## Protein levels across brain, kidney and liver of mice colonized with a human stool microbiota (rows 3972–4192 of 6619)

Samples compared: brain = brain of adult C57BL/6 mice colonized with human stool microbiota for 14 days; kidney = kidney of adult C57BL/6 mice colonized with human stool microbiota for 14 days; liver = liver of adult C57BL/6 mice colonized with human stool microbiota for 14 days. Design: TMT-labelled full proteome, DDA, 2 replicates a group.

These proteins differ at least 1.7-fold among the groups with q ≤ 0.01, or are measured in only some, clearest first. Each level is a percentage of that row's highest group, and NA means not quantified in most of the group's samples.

Small ribosomal subunit protein eS21 (Rps21): brain = 41, kidney = 55, liver = 100; Small ribosomal subunit protein eS26 (Rps26): brain = 40, kidney = 41, liver = 100; Transport and Golgi organization protein 1 homolog (Mia3): brain = 40, kidney = 61, liver = 100; Serine palmitoyltransferase 1 (Sptlc1): brain = 41, kidney = 100, liver = 50; Whirlin (Whrn): brain = 100, kidney = 35, liver = 44; Arylsulfatase A (Arsa): brain = 100, kidney = 39, liver = 43; Dynactin subunit 4 (Dctn4): brain = 100, kidney = 54, liver = 41; Galectin-3-binding protein (Lgals3bp): brain = 41, kidney = 57, liver = 100; Non-selective voltage-gated ion channel VDAC3 (Vdac3): brain = 100, kidney = 51, liver = 41.
Two pore channel protein 2 (Tpcn2): brain = 38, kidney = 100, liver = 68; Dynein axonemal light chain 4 (Dnal4): brain = 100, kidney = 36, liver = 37; Glutamate dehydrogenase 1, mitochondrial (Glud1): brain = 39, kidney = 57, liver = 100; TATA box-binding protein-like 1 (Tbpl1): brain = 100, kidney = 48, liver = 41; Transmembrane protein 168 (Tmem168): brain = 41, kidney = 100, liver = 58; Influenza virus NS1A-binding protein homolog (Ivns1abp): brain = 41, kidney = 100, liver = 62; Tectonin beta-propeller repeat-containing 2 (Tecpr2): brain = 100, kidney = 40, liver = 45; Mitotic-spindle organizing protein 2 (Mzt2): brain = 100, kidney = 41, liver = 44; Xaa-Pro aminopeptidase 3 (Xpnpep3): brain = 41, kidney = 83, liver = 100.
F-box/LRR-repeat protein 2 (Fbxl2): brain = 100, kidney = 44, liver = 38; Microtubule-associated serine/threonine-protein kinase 3 (Mast3): brain = 100, kidney = 40, liver = 54; Protein TASOR 2 (Tasor2): brain = 40, kidney = 41, liver = 100; Spermidine synthase (Srm): brain = 70, kidney = 41, liver = 100; Tumor necrosis factor ligand superfamily member 10 (Tnfsf10): brain = 41, kidney = 100, liver = 67; Cytochrome P450 3A16 (Cyp3a16): brain = 31, kidney = 40, liver = 100; Peroxisome assembly protein 12 (Pex12): brain = 41, kidney = 100, liver = 80; Metal transporter CNNM2 (Cnnm2): brain = 100, kidney = 83, liver = 41; Solute carrier family 66 member 2 (Slc66a2): brain = 41, kidney = 41, liver = 100.
Ethanolamine-phosphate cytidylyltransferase (Pcyt2): brain = 37, kidney = 37, liver = 100; Small ribosomal subunit protein eS12 (Rps12): brain = 38, kidney = 55, liver = 100; Dipeptidyl peptidase 1 (Ctsc): brain = 34, kidney = 42, liver = 100; Long-chain fatty acid transport protein 1 (Slc27a1): brain = 100, kidney = 83, liver = 38; Netrin receptor DCC (Dcc): brain = 100, kidney = 43, liver = 41; Growth hormone receptor (Ghr): brain = 41, kidney = 89, liver = 100; Homeobox protein Meis2 (Meis2): brain = 100, kidney = 72, liver = 39; Liprin-alpha-2 (Ppfia2): brain = 100, kidney = 41, liver = 51; Cytochrome c, somatic (Cycs): brain = 46, kidney = 100, liver = 41.
Ubiquilin-2 (Ubqln2): brain = 100, kidney = 41, liver = 44; Protein FAM241B (Fam241b): brain = 100, kidney = 58, liver = 41; Glutamate receptor ionotropic, kainate 3 (Grik3): brain = 100, kidney = 49, liver = 36; RasGEF domain family, member 1A (Rasgef1a): brain = 100, kidney = 44, liver = 41; NmrA-like family domain-containing protein 1 (Nmral1): brain = 100, kidney = 41, liver = 68; Immunoglobulin kappa variable 17-127 (Igkv17-127): brain = 32, kidney = 72, liver = 100; Ethylmalonyl-CoA decarboxylase (Echdc1): brain = 41, kidney = 55, liver = 100; Small ribosomal subunit protein uS7 (Rps5): brain = 41, kidney = 59, liver = 100; Dehydrogenase/reductase SDR family member 1 (Dhrs1): brain = 39, kidney = 75, liver = 100.
Fibrosin-like 1 (Fbrsl1): brain = 100, kidney = 40, liver = 40; BTB/POZ domain-containing adapter for CUL3-mediated RhoA degradation protein 1 (Kctd13): brain = 100, kidney = 41, liver = 46; Torsin-1A (Tor1a): brain = 41, kidney = 55, liver = 100; 1-acylglycerol-3-phosphate O-acyltransferase ABHD5 (Abhd5): brain = 41, kidney = 87, liver = 100; Copper homeostasis protein cutC homolog (Cutc): brain = 40, kidney = 77, liver = 100; Spermatogenesis-associated protein 2 (Spata2): brain = 100, kidney = 44, liver = 41; Transmembrane protein 169 (Tmem169): brain = 87, kidney = 100, liver = 41; Acid sphingomyelinase-like phosphodiesterase 3b (Smpdl3b): brain = 100, kidney = 45, liver = 40; Transmembrane protein 192 (Tmem192): brain = 48, kidney = 100, liver = 41.
Methyltransferase-like 27 (Mettl27): brain = 36, kidney = 100, liver = 93; Sickle tail protein (Skt): brain = 100, kidney = 47, liver = 41; Huntingtin (Htt): brain = 100, kidney = 69, liver = 41; Ubiquitin carboxyl-terminal hydrolase MINDY-2 (Mindy2): brain = 100, kidney = 76, liver = 41; Rho GTPase-activating protein 42 (Arhgap42): brain = 41, kidney = 89, liver = 100; Transmembrane protein 59-like (Tmem59l): brain = 100, kidney = 30, liver = 63; Signal recognition particle subunit SRP54 (Srp54): brain = 41, kidney = 57, liver = 100; WD repeat-containing protein 41 (Wdr41): brain = 100, kidney = 44, liver = 41; AMP deaminase 3 (Ampd3): brain = 100, kidney = 71, liver = 41.
NAD-dependent protein lipoamidase sirtuin-4, mitochondrial (Sirt4): brain = 41, kidney = 100, liver = 92; Thimet oligopeptidase (Thop1): brain = 100, kidney = 42, liver = 42; Ankyrin repeat domain-containing protein 13D (Ankrd13d): brain = 100, kidney = 43, liver = 41; Interleukin-33 (Il33): brain = 100, kidney = 56, liver = 41; Alpha-aminoadipic semialdehyde dehydrogenase (Aldh7a1): brain = 38, kidney = 52, liver = 100; Chloride intracellular channel protein 4 (Clic4): brain = 39, kidney = 100, liver = 46; FERM domain-containing protein 6 (Frmd6): brain = 64, kidney = 41, liver = 100; Calcium load-activated calcium channel (Tmco1): brain = 41, kidney = 76, liver = 100; Plexin domain-containing protein 2 (Plxdc2): brain = 59, kidney = 100, liver = 41.
Agrin (Agrn): brain = 67, kidney = 100, liver = 41; Interferon-induced, double-stranded RNA-activated protein kinase (Eif2ak2): brain = 41, kidney = 68, liver = 100; Growth factor receptor-bound protein 2 (Grb2): brain = 100, kidney = 43, liver = 42; Rho GTPase-activating protein 32 (Arhgap32): brain = 100, kidney = 51, liver = 36; Docking protein 4 (Dok4): brain = 100, kidney = 49, liver = 41; ER degradation-enhancing alpha-mannosidase-like protein 2 (Edem2): brain = 40, kidney = 68, liver = 100; Endoglin (Eng): brain = 38, kidney = 100, liver = 59; Cytochrome P450, family 4, subfamily f, polypeptide 17 (Cyp4f17): brain = 41, kidney = 52, liver = 100; Inositol monophosphatase 1 (Impa1): brain = 100, kidney = 54, liver = 41.
Charged multivesicular body protein 1B2 (Chmp1b2): brain = 100, kidney = 41, liver = 51; Sodium-dependent noradrenaline transporter (Slc6a2): brain = 100, kidney = 44, liver = 40; NAD kinase (Nadk): brain = 41, kidney = 70, liver = 100; ATP synthase subunit C lysine N-methyltransferase (Atpsckmt): brain = 41, kidney = 83, liver = 100; Serine protease inhibitor A3N (Serpina3n): brain = 41, kidney = 100, liver = 80; SH3 and cysteine-rich domain-containing protein 2 (Stac2): brain = 100, kidney = 37, liver = 48; Syntaxin-16 (Stx16): brain = 100, kidney = 55, liver = 41; NK13 (Serpinb6b): brain = 41, kidney = 100, liver = 61; Protein unc-119 homolog A (Unc119): brain = 100, kidney = 42, liver = 46.
E3 ubiquitin-protein ligase LRSAM1 (Lrsam1): brain = 100, kidney = 41, liver = 55; Contactin-associated protein-like 3 (Cntnap3): brain = 100, kidney = 32, liver = 44; Microfibrillar-associated protein 2 (Mfap2): brain = 37, kidney = 100, liver = 57; Rho guanine nucleotide exchange factor TIAM2 (Tiam2): brain = 100, kidney = 41, liver = 51; Multivesicular body subunit 12B (Mvb12b): brain = 100, kidney = 59, liver = 37; Receptor expression-enhancing protein 5 (Reep5): brain = 100, kidney = 92, liver = 32; V-set and transmembrane domain-containing protein 2-like protein (Vstm2l): brain = 100, kidney = 41, liver = 49; FERM, ARHGEF and pleckstrin domain-containing protein 2 (Farp2): brain = 41, kidney = 72, liver = 100; Cyclin-dependent kinase 5 activator 1 (Cdk5r1): brain = 100, kidney = 52, liver = 41.
Guanine nucleotide-binding protein subunit alpha-13 (Gna13): brain = 100, kidney = 65, liver = 41; Vascular cell adhesion protein 1 (Vcam1): brain = 100, kidney = 47, liver = 42; PITH domain-containing protein 1 (Pithd1): brain = 100, kidney = 42, liver = 46; Coatomer subunit zeta-1 (Copz1): brain = 41, kidney = 73, liver = 100; Transmembrane protein 237 (Tmem237): brain = 100, kidney = 74, liver = 41; Phosphorylase b kinase gamma catalytic chain, skeletal muscle/heart isoform (Phkg1): brain = 100, kidney = 41, liver = 61; Citrate synthase (Csl): brain = 100, kidney = 43, liver = 34; Iduronate 2-sulfatase (Ids): brain = 100, kidney = 41, liver = 51; Peptidyl-prolyl cis-trans isomerase FKBP9 (Fkbp9): brain = 41, kidney = 100, liver = 62.
Apoptosis facilitator Bcl-2-like protein 14 (Bcl2l14): brain = 41, kidney = 100, liver = 51; Endoplasmic reticulum junction formation protein lunapark (Lnpk): brain = 100, kidney = 42, liver = 49; Signal peptide peptidase-like 2A (Sppl2a): brain = 41, kidney = 100, liver = 63; Hexosaminidase D (Hexd): brain = 100, kidney = 47, liver = 39; Integral membrane protein 2C (Itm2c): brain = 100, kidney = 41, liver = 43; Transducin beta-like protein 2 (Tbl2): brain = 41, kidney = 46, liver = 100; FH1/FH2 domain-containing protein 1 (Fhod1): brain = 41, kidney = 100, liver = 72; Sprouty-related, EVH1 domain-containing protein 2 (Spred2): brain = 100, kidney = 44, liver = 41; Exocyst complex component 3-like protein (Exoc3l1): brain = 41, kidney = 55, liver = 100.
Ubiquitin-like modifier-activating enzyme ATG7 (Atg7): brain = 64, kidney = 41, liver = 100; Frataxin, mitochondrial (Fxn): brain = 42, kidney = 82, liver = 100; WD repeat-containing protein 1 (Wdr1): brain = 100, kidney = 56, liver = 41; DNA topoisomerase I, mitochondrial (Top1mt): brain = 39, kidney = 100, liver = 86; GDP-L-fucose synthase (Gfus): brain = 41, kidney = 63, liver = 100; Coagulation factor VIII (F8): brain = 42, kidney = 52, liver = 100; Complement C1q tumor necrosis factor-related protein 5 (C1qtnf5): brain = 100, kidney = 47, liver = 42; Guanylate-binding protein 9 (Gbp9): brain = 41, kidney = 56, liver = 100; Annexin A9 (Anxa9): brain = 41, kidney = 100, liver = 61.
Collagen alpha-2(I) chain (Col1a2): brain = 32, kidney = 100, liver = 50; Guanine nucleotide-binding protein G(q) subunit alpha (Gnaq): brain = 100, kidney = 43, liver = 42; Mitochondrial import inner membrane translocase subunit Tim17-B (Timm17b): brain = 42, kidney = 92, liver = 100; Tubulin alpha chain-like 3 (Tubal3): brain = 100, kidney = 42, liver = 44; Transmembrane protein 132E (Tmem132e): brain = 100, kidney = 41, liver = 59; ATP-binding cassette sub-family B member 6 (Abcb6): brain = 42, kidney = 94, liver = 100; Guanine nucleotide-binding protein-like 3 (Gnl3): brain = 41, kidney = 64, liver = 100; Myelin transcription factor 1-like protein (Myt1l): brain = 100, kidney = 41, liver = 63; Alpha-1-antitrypsin 1-6 (Serpina1f): brain = 39, kidney = 100, liver = 53.
Protein C10 (Grcc10): brain = 100, kidney = 50, liver = 42; Tropomodulin-3 (Tmod3): brain = 41, kidney = 100, liver = 69; Adhesion G-protein coupled receptor G1 (Adgrg1): brain = 100, kidney = 94, liver = 41; Phosphatidylinositol transfer protein alpha isoform (Pitpna): brain = 100, kidney = 41, liver = 41; 5'-nucleotidase (Nt5e): brain = 55, kidney = 100, liver = 39; Exostosin-like 2 (Extl2): brain = 100, kidney = 43, liver = 39; Complement factor I (Cfi): brain = 40, kidney = 89, liver = 100; Sulfotransferase 4A1 (Sult4a1): brain = 100, kidney = 44, liver = 38; Hydroxymethylglutaryl-CoA synthase, cytoplasmic (Hmgcs1): brain = 39, kidney = 57, liver = 100.
Serine/threonine-protein kinase 26 (Stk26): brain = 100, kidney = 89, liver = 42; Osteoclast-stimulating factor 1 (Ostf1): brain = 42, kidney = 100, liver = 81; Monocarboxylate transporter 4 (Slc16a3): brain = 100, kidney = 50, liver = 38; Small ribosomal subunit protein uS11 (Rps14): brain = 41, kidney = 55, liver = 100; Neuroendocrine convertase 1 (Pcsk1): brain = 100, kidney = 31, liver = 53; Glucosamine-6-phosphate deaminase 1 (Gnpda1): brain = 42, kidney = 100, liver = 47; Charged multivesicular body protein 4b (Chmp4b): brain = 100, kidney = 54, liver = 42; Iron-sulfur cluster co-chaperone protein HscB (Hscb): brain = 54, kidney = 100, liver = 42; SPARC-related modular calcium-binding protein 2 (Smoc2): brain = 45, kidney = 100, liver = 42.
Shootin-1 (Shtn1): brain = 42, kidney = 50, liver = 100; Patatin-like phospholipase domain-containing protein 2 (Pnpla2): brain = 42, kidney = 86, liver = 100; Rab3 GTPase-activating protein non-catalytic subunit (Rab3gap2): brain = 100, kidney = 42, liver = 43; N-lysine methyltransferase SETD6 (Setd6): brain = 42, kidney = 71, liver = 100; Peptidyl-prolyl cis-trans isomerase FKBP5 (Fkbp5): brain = 39, kidney = 100, liver = 65; Glycine receptor subunit alpha-3 (Glra3): brain = 100, kidney = 42, liver = 71; BTB/POZ domain-containing protein KCTD12 (Kctd12): brain = 100, kidney = 58, liver = 42; BarH-like 2 homeobox protein (Barhl2): brain = 100, kidney = 48, liver = 38; BAR/IMD domain-containing adapter protein 2-like 1 (Baiap2l1): brain = 42, kidney = 64, liver = 100.
ADP-ribosylation factor-like protein 8A (Arl8a): brain = 100, kidney = 56, liver = 42; H(+)/Cl(-) exchange transporter 3 (Clcn3): brain = 100, kidney = 71, liver = 42; Solute carrier family 2, facilitated glucose transporter member 9 (Slc2a9): brain = 29, kidney = 52, liver = 100; Amyloid-beta A4 precursor protein-binding family A member 2 (Apba2): brain = 100, kidney = 39, liver = 42; Inositol hexakisphosphate and diphosphoinositol-pentakisphosphate kinase 1 (Ppip5k1): brain = 100, kidney = 50, liver = 41; Autophagy-related protein 2 homolog B (Atg2b): brain = 100, kidney = 42, liver = 51; Serine/threonine-protein kinase TAO2 (Taok2): brain = 100, kidney = 49, liver = 41; Surfeit locus protein 4 (Surf4): brain = 42, kidney = 60, liver = 100; Prostaglandin reductase 2 (Ptgr2): brain = 42, kidney = 100, liver = 79.
Cohesin subunit SA-1 (Stag1): brain = 100, kidney = 53, liver = 42; Tetranectin (Clec3b): brain = 40, kidney = 100, liver = 99; N-alpha-acetyltransferase 16, NatA auxiliary subunit (Naa16): brain = 42, kidney = 73, liver = 100; N-acetylglucosamine-6-phosphate deacetylase (Amdhd2): brain = 42, kidney = 100, liver = 59; Phospholipid-transporting ATPase ABCA3 (Abca3): brain = 52, kidney = 100, liver = 42; Transmembrane emp24 domain-containing protein 10 (Tmed10): brain = 40, kidney = 80, liver = 100; Hexokinase HKDC1 (Hkdc1): brain = 96, kidney = 100, liver = 40; Cyclin-dependent kinase 4 inhibitor C (Cdkn2c): brain = 34, kidney = 100, liver = 88; Motile sperm domain-containing protein 2 (Mospd2): brain = 42, kidney = 59, liver = 100.
Eukaryotic translation initiation factor 2A (Eif2a): brain = 42, kidney = 70, liver = 100; Glucosamine-6-phosphate deaminase 2 (Gnpda2): brain = 100, kidney = 66, liver = 42; 5'-deoxynucleotidase HDDC2 (Hddc2): brain = 100, kidney = 72, liver = 38; Protein LBH (Lbh): brain = 100, kidney = 53, liver = 36; Supervillin (Svil): brain = 42, kidney = 74, liver = 100; Leucine zipper transcription factor-like protein 1 (Lztfl1): brain = 100, kidney = 70, liver = 42; Atrial natriuretic peptide receptor 3 (Npr3): brain = 42, kidney = 100, liver = 45; ORC ubiquitin ligase 1 (Obi1): brain = 100, kidney = 42, liver = 43; Ecto-NOX disulfide-thiol exchanger 2 (Enox2): brain = 100, kidney = 35, liver = 39.
Taperin (Tprn): brain = 43, kidney = 100, liver = 42; Tenascin XB (Tnxb): brain = 42, kidney = 83, liver = 100; Transmembrane emp24 domain-containing protein 9 (Tmed9): brain = 42, kidney = 65, liver = 100; Small ribosomal subunit protein mS35 (Mrps35): brain = 42, kidney = 100, liver = 91; CLIP-associating protein 1 (Clasp1): brain = 100, kidney = 43, liver = 100; Zinc finger protein 512 (Znf512): brain = 100, kidney = 57, liver = 42; Peptidyl-prolyl cis-trans isomerase NIMA-interacting 1 (Pin1): brain = 100, kidney = 42, liver = 45; Exonuclease V (Exo5): brain = 100, kidney = 93, liver = 42; Cytochrome P450 (Cyp2b23): brain = 48, kidney = 38, liver = 100.
Zinc finger protein 521 (Znf521): brain = 100, kidney = 42, liver = 63; Metal-response element-binding transcription factor 2 (Mtf2): brain = 42, kidney = 58, liver = 100; E3 ubiquitin ligase Rnf157 (Rnf157): brain = 100, kidney = 42, liver = 44; Protein lin-7 homolog C (Lin7c): brain = 100, kidney = 70, liver = 42; Arfaptin-2 (Arfip2): brain = 100, kidney = 51, liver = 41; Ubiquitin carboxyl-terminal hydrolase 40 (Usp40): brain = 42, kidney = 76, liver = 100; Large ribosomal subunit protein mL50 (Mrpl50): brain = 42, kidney = 100, liver = 81; Transmembrane protein 53 (Tmem53): brain = 39, kidney = 67, liver = 100; Multimerin-2 (Mmrn2): brain = 43, kidney = 100, liver = 43.
Heme-binding protein 1 (Hebp1): brain = 40, kidney = 61, liver = 100; Multidrug resistance-associated protein 1 (Abcc1): brain = 51, kidney = 100, liver = 42; Signal peptide peptidase (Hm13): brain = 42, kidney = 55, liver = 100; DnaJ homolog subfamily B member 6 (Dnajb6): brain = 100, kidney = 42, liver = 49; Acyl-coenzyme A thioesterase MBLAC2 (Mblac2): brain = 100, kidney = 42, liver = 49; Polypyrimidine tract-binding protein 3 (Ptbp3): brain = 42, kidney = 86, liver = 100; Glutaredoxin-related protein 5, mitochondrial (Glrx5): brain = 42, kidney = 83, liver = 100; UL16-binding protein 1 (Ulbp1): brain = 29, kidney = 64, liver = 100; HECT domain E3 ubiquitin protein ligase 4 (Hectd4): brain = 100, kidney = 42, liver = 46.
Procollagen-lysine,2-oxoglutarate 5-dioxygenase 2 (Plod2): brain = 39, kidney = 100, liver = 39; Casein kinase I isoform epsilon (Csnk1e): brain = 100, kidney = 43, liver = 43; Tubulin polyglutamylase complex subunit 2 (Tpgs2): brain = 100, kidney = 43, liver = 43; Adipose-secreted signaling protein (Adissp): brain = 100, kidney = 58, liver = 42; Paired box protein Pax-8 (Pax8): brain = 42, kidney = 100, liver = 55.